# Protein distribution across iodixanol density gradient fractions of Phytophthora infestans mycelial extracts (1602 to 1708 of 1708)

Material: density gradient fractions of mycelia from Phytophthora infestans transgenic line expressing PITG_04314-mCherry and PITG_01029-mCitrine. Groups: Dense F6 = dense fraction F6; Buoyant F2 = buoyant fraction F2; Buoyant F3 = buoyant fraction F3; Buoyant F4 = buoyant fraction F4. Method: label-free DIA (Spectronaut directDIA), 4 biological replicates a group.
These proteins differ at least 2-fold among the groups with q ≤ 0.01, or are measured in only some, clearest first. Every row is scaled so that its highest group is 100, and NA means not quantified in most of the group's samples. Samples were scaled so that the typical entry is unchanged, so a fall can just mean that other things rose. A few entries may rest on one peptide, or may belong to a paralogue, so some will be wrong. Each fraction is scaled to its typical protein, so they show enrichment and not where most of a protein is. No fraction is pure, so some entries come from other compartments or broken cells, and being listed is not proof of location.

gene,name,Dense F6,Buoyant F2,Buoyant F3,Buoyant F4
PITG_07792,"ATP synthase subunit delta', putative",30,100,77,70
PITG_01543,"NADPH-dependent diflavin oxidoreductase, putative",100,43,41,42
PITG_20491,fumarylacetoacetase,42,100,53,38
PITG_11138,"fumarate reductase flavoprotein subunit, putative",42,100,93,83
PITG_16077,"D-isomer specific 2-hydroxyacid dehydrogenase, putative",100,33,37,70
PITG_12514,"bifunctional aspartokinase/homoserine dehydrogenase, putative",69,100,52,36
PITG_05638,"GTPase, putative",100,35,41,46
PITG_06649,"adenylyl cyclase-associated protein, putative",100,55,57,38
PITG_03561,"COP9 signalosome complex subunit 5, putative",100,66,41,30
PITG_01514,"protoporphyrinogen oxidase, putative",35,59,84,100
PITG_03532,conserved hypothetical protein,100,30,38,74
PITG_00923,"phospholipase D, Pi-PLD-like-3",57,100,35,40
PITG_08598,"6-phosphogluconolactonase, putative",77,100,42,31
PITG_03828,conserved hypothetical protein,61,100,42,36
PITG_20043,conserved hypothetical protein,33,67,91,100
PITG_11065,"NAD-dependent malic enzyme, putative",100,41,46,47
PITG_10343,conserved hypothetical protein,34,100,74,56
PITG_05601,conserved hypothetical protein,84,100,50,32
PITG_04334,conserved hypothetical protein,100,39,34,63
PITG_12289,"H - or Na -translocating F-type, V-type and A-type ATPase (F-ATPase) Superfamily",34,100,65,61
PITG_02446,"cyclin-dependent kinase, putative",100,39,46,61
PITG_14106,conserved hypothetical protein,100,40,38,46
PITG_13460,conserved hypothetical protein,100,42,46,64
PITG_00193,conserved hypothetical protein,100,34,48,68
PITG_13960,"endoribonuclease L-PSP, putative",35,96,100,94
PITG_10300,electron transfer flavoprotein subunit beta,100,48,47,54
PITG_00593,"monooxygenase, putative",40,96,58,100
PITG_18623,"polycomb protein, putative",100,31,34,37
PITG_11852,"C2 domain-containing protein, putative",38,100,52,36
PITG_04991,conserved hypothetical protein,100,35,34,40
PITG_17908,"urease accessory protein ureG, putative",38,100,64,62
PITG_17345,conserved hypothetical protein,100,41,36,76
PITG_05987,ATP-binding Cassette (ABC) superfamily,100,35,43,52
PITG_01127,conserved hypothetical protein,100,89,47,40
PITG_04062,"alkyldihydroxyacetonephosphate synthase, peroxisomal, putative",36,74,100,84
PITG_20152,conserved hypothetical protein,100,44,34,49
PITG_12120,NPL4-like protein,35,100,53,41
PITG_13716,conserved hypothetical protein,100,71,41,39
PITG_08022,"threonine dehydratase, putative",35,88,97,100
PITG_16899,conserved hypothetical protein,100,34,34,40
PITG_06048,"eukaryotic initiation factor 4A-III, putative",100,34,43,53
PITG_00764,"V-type proton ATPase subunit H, putative",39,100,71,45
PITG_15504,"thioredoxin peroxidase, putative",100,38,40,62
PITG_12682,cytochrome c,35,93,100,85
PITG_02740,"acetolactate synthase, mitochondrial precursor",100,42,48,56
PITG_00289,"glutamate carboxypeptidase, putative",40,100,52,35
PITG_00396,"aspartyl protease family A01B, putative",100,38,48,50
PITG_12961,"alanyl-tRNA synthetase, mitochondrial precursor",81,100,55,40
PITG_13265,adenosine kinase,40,100,53,44
PITG_20994,conserved hypothetical protein,45,100,83,63
PITG_20274,conserved hypothetical protein,100,45,39,47
PITG_19281,ATP-binding cassette sub-family E member 1,100,45,61,89
PITG_05587,"protein kinase, putative",100,46,44,52
PITG_09310,"6-phosphofructo-2-kinase/fructose-2, 6-biphosphatase, putative",100,44,39,43
PITG_18392,T-complex protein 1 subunit beta,95,100,59,41
PITG_06274,"ubiquitin-specific protease, putative",100,39,38,48
PITG_15998,"phospholipase A-2-activating protein, putative",36,100,58,52
PITG_18297,ATP-binding Cassette (ABC) Superfamily,100,41,57,64
PITG_09635,"orotidine 5'-phosphate decarboxylase, putative",61,100,62,37
PITG_08394,conserved hypothetical protein,100,47,37,39
PITG_03179,conserved hypothetical protein,100,52,38,45
PITG_02856,"DEAD/DEAH box RNA helicase, putative",100,38,44,56
PITG_19665,conserved hypothetical protein,39,100,67,54
PITG_02259,hsp70-like protein,100,56,44,51
PITG_00719,acetyl-coenzyme A synthetase,100,47,43,41
PITG_10292,"alcohol dehydrogenase, putative",47,69,100,72
PITG_08094,inorganic pyrophosphatase,45,100,100,91
PITG_05245,"imidazole glycerol phosphate synthase hisHF, putative",45,100,54,45
PITG_10016,conserved hypothetical protein,39,80,100,98
PITG_00623,"4-aminobutyrate aminotransferase, putative",100,43,51,52
PITG_08749,conserved hypothetical protein,42,96,100,89
PITG_00262,nuclear pore complex protein Nup93-like protein,41,75,91,100
PITG_01970,enoyl-,100,38,39,51
PITG_23191,conserved hypothetical protein,100,48,42,42
PITG_07880,betaine aldehyde dehydrogenase,100,42,54,45
PITG_19161,pyruvate dehydrogenase E1 component subunit beta,100,40,54,57
PITG_21010,"eukaryotic translation initiation factor 3 subunit, putative",100,54,46,61
PITG_10942,conserved hypothetical protein,43,76,100,73
PITG_04712,conserved hypothetical protein,100,40,61,62
PITG_14854,"signal recognition particle, putative",100,43,51,61
PITG_18248,acetate kinase,100,48,54,54
PITG_04435,Crinkler (CRN) family protein,100,43,42,58
PITG_07546,"replication protein A 32 kDa subunit, putative",100,45,44,51
PITG_13252,conserved hypothetical protein,100,41,66,77
PITG_00263,conserved hypothetical protein,42,100,68,65
PITG_03876,"U3 small nucleolar RNA-interacting protein, putative",100,40,44,59
PITG_03420,50S ribosomal protein L13,100,42,55,64
PITG_02526,dynein heavy chain,100,47,47,59
PITG_00183,dynamin-2,43,100,92,81
PITG_13165,"D-3-phosphoglycerate dehydrogenase, putative",47,79,95,100
PITG_01591,conserved hypothetical protein,100,45,63,95
PITG_07567,"brefeldin A-inhibited guanine nucleotide-exchange protein, putative",100,42,56,59
PITG_06415,heat shock protein 90,100,94,62,47
PITG_13749,"2,3-bisphosphoglycerate-dependent phosphoglycerate mutase",45,100,70,52
PITG_20105,"putative methyltransferase, putative",100,69,49,44
PITG_06911,"translation initiation factor IF-2, putative",88,49,70,100
PITG_14229,"mannose-1-phosphate guanyltransferase beta, putative",47,100,59,47
PITG_09404,myosin-like protein,45,100,93,86
PITG_01300,DNA topoisomerase 2 DNA gyrase B,100,82,52,46
PITG_07656,"ubiquitin-specific protease, putative",67,46,76,100
PITG_12797,"regulator of nonsense transcripts 2, putative",100,47,50,64
PITG_16333,"ATP-dependent hsl protease ATP-binding subunit hslU, putative",100,50,51,59
PITG_09598,"U4/U6.U5 tri-snRNP-associated protein, putative",100,48,57,70
PITG_01788,"ubiquitin activating enzyme, E1 family, putative",47,100,60,50
PITG_03393,"autophagy-related protein, putative",50,100,96,62
PITG_15449,branched-chain-amino-acid aminotransferase,63,100,62,49
PITG_01365,"protein kinase, putative",53,100,52,50